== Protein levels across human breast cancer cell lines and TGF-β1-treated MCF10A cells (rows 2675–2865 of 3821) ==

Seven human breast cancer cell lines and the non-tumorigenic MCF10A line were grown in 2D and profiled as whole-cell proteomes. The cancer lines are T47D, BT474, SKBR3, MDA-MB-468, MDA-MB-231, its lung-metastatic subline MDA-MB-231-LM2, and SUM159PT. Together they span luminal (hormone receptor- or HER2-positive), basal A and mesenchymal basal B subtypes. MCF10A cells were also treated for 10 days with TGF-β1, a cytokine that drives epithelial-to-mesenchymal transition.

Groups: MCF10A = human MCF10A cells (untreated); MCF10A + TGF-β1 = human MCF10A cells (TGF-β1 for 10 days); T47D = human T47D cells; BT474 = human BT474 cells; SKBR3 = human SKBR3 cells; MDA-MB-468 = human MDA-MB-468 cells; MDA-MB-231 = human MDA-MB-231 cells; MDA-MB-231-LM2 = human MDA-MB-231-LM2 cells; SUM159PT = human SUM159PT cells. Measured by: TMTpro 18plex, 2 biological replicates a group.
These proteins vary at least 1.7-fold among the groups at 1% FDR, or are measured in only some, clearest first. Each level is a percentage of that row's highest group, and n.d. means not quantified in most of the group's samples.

Gene name,Accession,Description,MCF10A,MCF10A + TGF-β1,T47D,BT474,SKBR3,MDA-MB-468,MDA-MB-231,MDA-MB-231-LM2,SUM159PT
ERLEC1,Q96DZ1,Endoplasmic reticulum lectin 1,52,100,85,75,74,51,58,55,80
SNTB2,Q13425,Beta-2-syntrophin,61,72,57,60,51,48,75,53,100
FAM89B,Q8N5H3,Leucine repeat adapter protein 25,54,69,47,100,59,72,51,57,69
BLMH,Q13867,Bleomycin hydrolase,69,73,81,54,100,41,87,61,58
HLTF,Q14527,Helicase-like transcription factor,55,53,100,98,87,93,65,63,75
PNPLA6,Q8IY17,Patatin-like phospholipase domain-containing protein 6,80,100,55,46,58,59,77,69,78
MED20,Q9H944,Mediator of RNA polymerase II transcription subunit 20,72,69,86,75,50,62,100,84,79
EPRS1,P07814,Bifunctional glutamate/proline--tRNA ligase,100,86,71,51,79,68,60,63,55
CALR,P27797,Calreticulin,54,75,78,57,51,68,82,64,100
MAFG,O15525,Transcription factor MafG,50,54,48,63,62,52,91,100,66
ABCB10,Q9NRK6,"ATP-binding cassette sub-family B member 10, mitochondrial",100,72,58,48,76,53,51,58,49
TMEM30A,Q9NV96,Cell cycle control protein 50A,63,68,48,65,48,85,100,73,76
MOB1B,Q7L9L4,MOB kinase activator 1B,62,66,55,55,51,56,100,86,65
DMAC2,Q9NW81,Distal membrane-arm assembly complex protein 2,63,63,98,100,54,69,51,50,93
ATP11B,Q9Y2G3,Phospholipid-transporting ATPase IF,76,78,51,83,49,74,91,93,100
MED28,Q9H204,Mediator of RNA polymerase II transcription subunit 28,75,56,81,72,51,61,100,86,72
NCAPG,Q9BPX3,Condensin complex subunit 3,66,55,64,52,57,79,100,92,65
ERGIC3,Q9Y282,Endoplasmic reticulum-Golgi intermediate compartment protein 3,62,81,100,52,67,65,51,56,61
TAP2,Q03519,Antigen peptide transporter 2,57,68,84,52,72,100,56,48,82
LAMP1,P11279,Lysosome-associated membrane glycoprotein 1,41,64,74,47,68,100,56,61,68
PRKAG2,Q9UGJ0,5'-AMP-activated protein kinase subunit gamma-2,100,72,47,59,45,49,72,85,54
GBA1,P04062,Lysosomal acid glucosylceramidase,53,83,96,100,62,68,57,63,92
APEH,P13798,Acylamino-acid-releasing enzyme,68,59,80,59,100,59,50,63,53
PDCD5,O14737,Programmed cell death protein 5,86,68,52,57,98,76,95,100,78
DDX39A,O00148,ATP-dependent RNA helicase DDX39A,58,49,65,65,57,59,100,58,55
SMC4,Q9NTJ3,Structural maintenance of chromosomes protein 4,71,52,73,52,62,78,92,100,66
LAMP2,P13473,Lysosome-associated membrane glycoprotein 2,37,54,42,48,53,100,41,78,90
GTF3C3,Q9Y5Q9,General transcription factor 3C polypeptide 3,77,67,79,100,45,84,58,57,79
PBRM1,Q86U86,Protein polybromo-1,79,64,78,100,50,78,72,84,90
KLHDC4,Q8TBB5,Kelch domain-containing protein 4,100,78,98,65,54,83,49,57,52
PNPT1,Q8TCS8,"Polyribonucleotide nucleotidyltransferase 1, mitochondrial",100,63,53,69,90,57,71,52,69
KIF16B,Q96L93,Kinesin-like protein KIF16B,55,59,55,100,73,55,50,50,53
SLC37A4,O43826,Glucose-6-phosphate exchanger SLC37A4,41,44,100,55,77,66,62,61,45
MYO19,Q96H55,Unconventional myosin-XIX,53,52,93,100,59,61,55,60,62
WDR11,Q9BZH6,WD repeat-containing protein 11,67,84,62,51,100,55,59,71,71
CCS,O14618,Copper chaperone for superoxide dismutase,59,67,100,84,87,82,50,63,76
PDE8A,O60658,"High affinity cAMP-specific and IBMX-insensitive 3',5'-cyclic phosphodiesterase 8A",100,92,60,47,72,62,67,93,78
TBC1D13,Q9NVG8,TBC1 domain family member 13,66,84,62,60,53,53,88,100,85
ANXA7,P20073,Annexin A7,50,58,80,60,100,58,58,68,63
HP1BP3,Q5SSJ5,Heterochromatin protein 1-binding protein 3,51,59,64,100,56,58,72,62,88
APP,P05067,Amyloid-beta precursor protein,68,100,52,69,79,64,62,45,62
ADISSP,Q9GZN8,Adipose-secreted signaling protein,79,60,41,48,100,45,69,72,54
RNF113A,O15541,E3 ubiquitin-protein ligase RNF113A,49,50,67,48,66,100,71,71,58
UQCRC1,P31930,"Cytochrome b-c1 complex subunit 1, mitochondrial",100,95,86,98,98,54,55,59,71
NANS,Q9NR45,N-acetylneuraminate-9-phosphate synthase,55,69,63,80,100,64,62,63,50
LIMA1,Q9UHB6,LIM domain and actin-binding protein 1,53,66,96,100,75,81,53,65,59
DPM3,Q9P2X0,Dolichol-phosphate mannosyltransferase subunit 3,58,60,100,68,53,60,43,50,69
PHB1,P35232,Prohibitin 1,100,86,51,100,94,72,77,85,90
ARF6,P62330,ADP-ribosylation factor 6,61,52,84,77,79,53,76,100,64
BRD9,Q9H8M2,Bromodomain-containing protein 9,66,66,51,76,61,65,100,77,93
DNPEP,Q9ULA0,Aspartyl aminopeptidase,54,52,53,100,94,84,52,50,70
PRORP,O15091,Mitochondrial ribonuclease P catalytic subunit,94,70,95,100,69,59,55,53,63
BRIX1,Q8TDN6,Ribosome biogenesis protein BRX1 homolog,83,55,61,51,77,80,100,76,72
ACY1,Q03154,Aminoacylase-1,73,65,100,62,77,48,48,64,58
TOMM70,O94826,Mitochondrial import receptor subunit TOM70,59,56,100,67,73,61,55,57,50
FN3KRP,Q9HA64,Ketosamine-3-kinase,60,60,100,98,67,98,47,52,62
RFC2,P35250,Replication factor C subunit 2,74,54,85,64,53,62,100,100,62
DDX19B,Q9UMR2,ATP-dependent RNA helicase DDX19B,56,59,68,100,56,58,68,55,49
CHD8,Q9HCK8,Chromodomain-helicase-DNA-binding protein 8,59,54,51,100,75,55,76,74,61
EIF3F,O00303,Eukaryotic translation initiation factor 3 subunit F,68,65,63,51,59,66,100,90,65
XXYLT1,Q8NBI6,Xyloside xylosyltransferase 1,57,50,91,64,57,71,78,56,100
GNL3,Q9BVP2,Guanine nucleotide-binding protein-like 3,100,67,51,60,78,69,93,80,64
CSTF3,Q12996,Cleavage stimulation factor subunit 3,70,70,75,99,51,70,96,100,72
UBR3,Q6ZT12,E3 ubiquitin-protein ligase UBR3,62,55,53,100,85,46,48,47,73
PLEKHH3,Q7Z736,Pleckstrin homology domain-containing family H member 3,72,43,100,66,62,71,57,61,77
TARS2,Q9BW92,"Threonine--tRNA ligase, mitochondrial",81,70,61,100,89,59,60,52,56
MFSD6,Q6ZSS7,Major facilitator superfamily domain-containing protein 6,42,44,59,90,94,100,44,52,64
PHKB,Q93100,Phosphorylase b kinase regulatory subunit beta,66,73,61,82,100,58,51,51,67
CHMP2A,O43633,Charged multivesicular body protein 2a,66,64,89,50,86,100,56,55,67
CISD2,Q8N5K1,CDGSH iron-sulfur domain-containing protein 2,62,75,51,100,73,74,91,92,78
ETHE1,O95571,"Persulfide dioxygenase ETHE1, mitochondrial",96,93,49,76,96,86,54,57,100
DCUN1D5,Q9BTE7,DCN1-like protein 5,97,53,86,53,87,97,100,89,58
PRMT5,O14744,Protein arginine N-methyltransferase 5,86,66,61,51,72,63,100,86,63
NSUN6,Q8TEA1,tRNA (cytosine(72)-C(5))-methyltransferase NSUN6,63,50,57,59,66,46,93,100,62
CLCN7,P51798,H(+)/Cl(-) exchange transporter 7,62,100,71,49,62,47,66,63,64
EPS15,P42566,Epidermal growth factor receptor substrate 15,100,99,73,53,87,100,71,60,85
PRMT1,Q99873,Protein arginine N-methyltransferase 1,100,74,53,79,56,72,98,69,93
OTUD4,Q01804,OTU domain-containing protein 4,84,77,49,47,70,79,98,100,67
SRSF9,Q13242,Serine/arginine-rich splicing factor 9,65,61,100,92,50,71,97,89,91
LPCAT4,Q643R3,Lysophospholipid acyltransferase LPCAT4,100,87,65,50,81,68,85,80,82
RER1,O15258,Protein RER1,50,92,77,53,100,61,50,55,66
ACTR3,P61158,Actin-related protein 3,73,100,49,68,62,64,67,71,73
DOCK9,Q9BZ29,Dedicator of cytokinesis protein 9,71,92,51,60,83,100,71,65,66
KCTD15,Q96SI1,BTB/POZ domain-containing protein KCTD15,70,48,76,100,92,83,55,50,47
EPS15L1,Q9UBC2,Epidermal growth factor receptor substrate 15-like 1,56,56,100,60,52,67,87,66,66
UBE2Q2,Q8WVN8,Ubiquitin-conjugating enzyme E2 Q2,50,93,54,78,81,53,53,100,64
KNTC1,P50748,Kinetochore-associated protein 1,54,56,94,70,57,57,92,100,61
CNOT8,Q9UFF9,CCR4-NOT transcription complex subunit 8,61,59,58,81,100,51,61,57,62
ERO1B,Q86YB8,ERO1-like protein beta,75,100,60,40,49,74,47,64,52
KIFAP3,Q92845,Kinesin-associated protein 3,67,100,88,59,51,60,64,61,64
EIF3I,Q13347,Eukaryotic translation initiation factor 3 subunit I,65,59,60,57,53,100,97,73,63
MPV17L2,Q567V2,Mpv17-like protein 2,66,50,80,56,76,100,78,57,55
SMN1,Q16637,Survival motor neuron protein,69,55,76,61,48,61,98,89,100
C2CD5,Q86YS7,C2 domain-containing protein 5,64,54,83,77,74,51,71,100,66
SRP54,P61011,Signal recognition particle subunit SRP54,91,100,97,100,51,83,92,84,91
AAMP,Q13685,Angio-associated migratory cell protein,88,65,100,96,62,72,83,63,50
WDR48,Q8TAF3,WD repeat-containing protein 48,57,61,65,57,100,49,85,83,62
OGDH,Q02218,2-oxoglutarate dehydrogenase complex component E1,71,67,82,100,88,65,58,51,63
C9orf72,Q96LT7,Guanine nucleotide exchange factor C9orf72,67,84,94,52,100,58,97,71,51
NUDT1,P36639,Oxidized purine nucleoside triphosphate hydrolase,53,52,75,80,100,85,62,72,75
C1orf52,Q8N6N3,UPF0690 protein C1orf52,63,54,49,46,56,78,72,100,60
ALDH18A1,P54886,Delta-1-pyrroline-5-carboxylate synthase,78,93,68,100,52,67,60,60,78
TOX4,O94842,TOX high mobility group box family member 4,68,65,69,100,50,63,72,80,68
RRAGC,Q9HB90,Ras-related GTP-binding protein C,51,91,65,55,59,100,73,56,56
TEAD3,Q99594,Transcriptional enhancer factor TEF-5,44,58,49,77,51,100,50,45,62
PPIL2,Q13356,RING-type E3 ubiquitin-protein ligase PPIL2,53,56,66,76,100,66,45,52,64
TLK1,Q9UKI8,Serine/threonine-protein kinase tousled-like 1,86,58,52,76,85,100,65,65,77
HAT1,O14929,Histone acetyltransferase type B catalytic subunit,61,49,67,67,50,100,73,54,78
CHD1,O14646,Chromodomain-helicase-DNA-binding protein 1,89,70,64,52,68,94,100,91,78
UBR1,Q8IWV7,E3 ubiquitin-protein ligase UBR1,72,93,83,95,100,51,76,82,90
EIF5A,P63241,Eukaryotic translation initiation factor 5A-1,100,79,57,53,77,61,93,87,65
AIFM1,O95831,"Apoptosis-inducing factor 1, mitochondrial",64,57,98,98,100,99,59,56,57
EIF1AD,Q8N9N8,Probable RNA-binding protein EIF1AD,50,63,100,72,71,80,92,86,50
CTAGE8,P0CG41,cTAGE family member 8,40,37,100,42,48,25,37,39,46
NECTIN2,Q92692,Nectin-2,49,54,86,98,82,91,100,72,62
SRI,P30626,Sorcin,83,91,66,52,100,92,65,79,71
CEP170B,Q9Y4F5,Centrosomal protein of 170 kDa protein B,94,100,85,81,60,88,53,58,79
SSRP1,Q08945,FACT complex subunit SSRP1,78,52,58,89,87,64,100,86,74
NOM1,Q5C9Z4,Nucleolar MIF4G domain-containing protein 1,82,60,49,67,52,49,100,88,51
ABCD3,P28288,ATP-binding cassette sub-family D member 3,67,62,52,64,100,98,65,70,67
FTSJ1,Q9UET6,tRNA (cytidine(32)/guanosine(34)-2'-O)-methyltransferase,73,68,51,52,46,100,82,80,71
FIGNL1,Q6PIW4,Fidgetin-like protein 1,56,51,100,80,78,100,89,77,51
SEC11A,P67812,Signal peptidase complex catalytic subunit SEC11A,65,84,70,70,52,79,61,100,95
SPECC1,Q5M775,Cytospin-B,67,100,75,48,71,83,82,84,89
SCRN2,Q96FV2,Secernin-2,58,97,58,48,57,68,58,78,100
CASKIN2,Q8WXE0,Caskin-2,55,49,63,59,100,62,61,57,52
NRDC,O43847,Nardilysin,62,84,57,54,52,100,73,56,61
RPL27,P61353,Large ribosomal subunit protein eL27,100,80,69,50,76,75,92,69,80
TJP1,Q07157,Tight junction protein 1,79,100,52,88,55,66,64,61,69
FKBP15,Q5T1M5,FK506-binding protein 15,65,81,100,59,61,87,52,67,78
UBE3D,Q7Z6J8,E3 ubiquitin-protein ligase E3D,81,53,51,77,63,75,100,77,56
MED24,O75448,Mediator of RNA polymerase II transcription subunit 24,51,53,61,100,55,55,60,57,53
MRPL48,Q96GC5,Large ribosomal subunit protein mL48,87,58,85,84,100,56,53,61,60
G3BP2,Q9UN86,Ras GTPase-activating protein-binding protein 2,51,52,51,100,47,51,58,51,49
WDR6,Q9NNW5,tRNA (34-2'-O)-methyltransferase regulator WDR6,67,72,52,62,62,95,87,100,74
MTG1,Q9BT17,Mitochondrial ribosome-associated GTPase 1,78,80,66,51,79,62,66,64,100
RALGPS2,Q86X27,Ras-specific guanine nucleotide-releasing factor RalGPS2,68,52,100,47,72,61,57,52,57
RPL35A,P18077,Large ribosomal subunit protein eL33,99,100,71,51,68,76,89,76,85
DDX10,Q13206,Probable ATP-dependent RNA helicase DDX10,91,60,79,53,80,97,100,79,60
PPP4R3A,Q6IN85,Serine/threonine-protein phosphatase 4 regulatory subunit 3A,54,52,75,89,100,63,81,75,66
UQCRFS1,P47985,"Cytochrome b-c1 complex subunit Rieske, mitochondrial",100,80,77,95,95,54,55,59,73
PRRC2B,Q5JSZ5,Protein PRRC2B,66,70,89,100,52,62,55,63,74
TBCE,Q15813,Tubulin-specific chaperone E,90,100,93,89,53,59,73,72,65
EXOSC3,Q9NQT5,Exosome complex component RRP40,75,60,63,50,65,66,100,81,68
MRPS34,P82930,Small ribosomal subunit protein mS34,92,68,90,75,100,54,58,52,62
LARP1,Q6PKG0,La-related protein 1,100,77,68,50,84,83,73,74,69
MIS18A,Q9NYP9,Protein Mis18-alpha,51,57,65,61,64,61,100,70,46
PLAA,Q9Y263,Phospholipase A-2-activating protein,89,96,88,51,89,92,100,97,81
TECR,Q9NZ01,Very-long-chain enoyl-CoA reductase,59,55,53,80,60,100,90,63,55
WDR36,Q8NI36,WD repeat-containing protein 36,89,63,67,52,87,85,100,88,71
YIPF4,Q9BSR8,Protein YIPF4,45,71,69,100,56,66,62,60,59
CDK7,P50613,Cyclin-dependent kinase 7,68,58,70,53,60,55,100,95,67
GTPBP4,Q9BZE4,GTP-binding protein 4,81,56,72,51,71,70,100,72,60
RPS11,P62280,Small ribosomal subunit protein uS17,100,80,76,50,84,81,88,75,85
PPP1R13L,Q8WUF5,RelA-associated inhibitor,62,100,64,57,61,81,74,60,51
EEF1G,P26641,Elongation factor 1-gamma,62,63,74,53,66,98,97,100,66
LMNA,P02545,Prelamin-A/C,65,59,54,51,63,69,64,80,100
CBR3,O75828,Carbonyl reductase [NADPH] 3,52,66,63,95,79,64,65,83,100
PRKCSH,P14314,Glucosidase 2 subunit beta,50,61,67,81,51,73,100,71,68
SLC49A4,Q96SL1,Solute carrier family 49 member 4,75,100,68,53,51,77,55,59,80
MAT2B,Q9NZL9,Methionine adenosyltransferase 2 subunit beta,100,88,63,52,68,87,95,71,78
HAUS8,Q9BT25,HAUS augmin-like complex subunit 8,74,69,61,47,54,66,99,100,65
RCC2,Q9P258,Protein RCC2,78,53,84,100,80,86,67,56,97
GET4,Q7L5D6,Golgi to ER traffic protein 4 homolog,52,53,75,68,66,100,57,64,57
RPIA,P49247,Ribose-5-phosphate isomerase,69,50,55,57,61,72,100,70,82
RAB35,Q15286,Ras-related protein Rab-35,57,52,96,77,60,65,100,84,70
DDX52,Q9Y2R4,Probable ATP-dependent RNA helicase DDX52,82,53,62,100,64,60,93,62,66
EXOSC5,Q9NQT4,Exosome complex component RRP46,72,54,74,52,69,62,100,80,62
RSL1D1,O76021,Ribosomal L1 domain-containing protein 1,100,59,53,53,83,56,76,56,69
MPP2,Q14168,MAGUK p55 subfamily member 2,53,53,95,43,56,54,100,79,77
WASHC4,Q2M389,WASH complex subunit 4,78,100,80,71,75,51,64,62,82
TARBP2,Q15633,RISC-loading complex subunit TARBP2,64,54,82,49,100,73,56,51,46
NUP43,Q8NFH3,Nucleoporin Nup43,65,57,65,53,72,63,100,95,77
CSTB,P04080,Cystatin-B,85,100,50,60,60,73,55,92,70
SMC3,Q9UQE7,Structural maintenance of chromosomes protein 3,65,52,62,60,59,66,100,90,72
RHEB,Q15382,GTP-binding protein Rheb,56,63,55,60,69,63,100,97,54
ACTR6,Q9GZN1,Actin-related protein 6,64,50,85,70,100,67,75,56,58
PREB,Q9HCU5,Guanine nucleotide-exchange factor SEC12,55,72,79,100,89,91,64,53,61
CCDC134,Q9H6E4,Coiled-coil domain-containing protein 134,65,71,100,71,68,88,51,57,81
DCPS,Q96C86,m7GpppX diphosphatase,67,55,100,58,85,76,53,58,63
RBM42,Q9BTD8,RNA-binding protein 42,57,67,56,64,54,100,90,86,92
SLC4A7,Q9Y6M7,Sodium bicarbonate cotransporter 3,60,56,61,48,100,58,66,67,77
EIF3L,Q9Y262,Eukaryotic translation initiation factor 3 subunit L,79,80,65,51,63,72,100,86,73
NOSIP,Q9Y314,Nitric oxide synthase-interacting protein,73,67,50,70,90,96,100,79,81
EXOSC9,Q06265,Exosome complex component RRP45,73,62,70,51,65,62,100,89,68
UCHL5,Q9Y5K5,Ubiquitin carboxyl-terminal hydrolase isozyme L5,100,77,80,51,67,72,65,56,61
SNAP29,O95721,Synaptosomal-associated protein 29,45,56,84,57,72,100,45,53,58
RAB3GAP2,Q9H2M9,Rab3 GTPase-activating protein non-catalytic subunit,78,100,70,51,65,60,59,69,61
ASAP2,O43150,"Arf-GAP with SH3 domain, ANK repeat and PH domain-containing protein 2",76,100,53,94,74,73,58,56,75
AAGAB,Q6PD74,Alpha- and gamma-adaptin-binding protein p34,62,65,100,95,55,89,53,55,66
CCDC91,Q7Z6B0,Coiled-coil domain-containing protein 91,72,83,95,78,57,65,80,100,51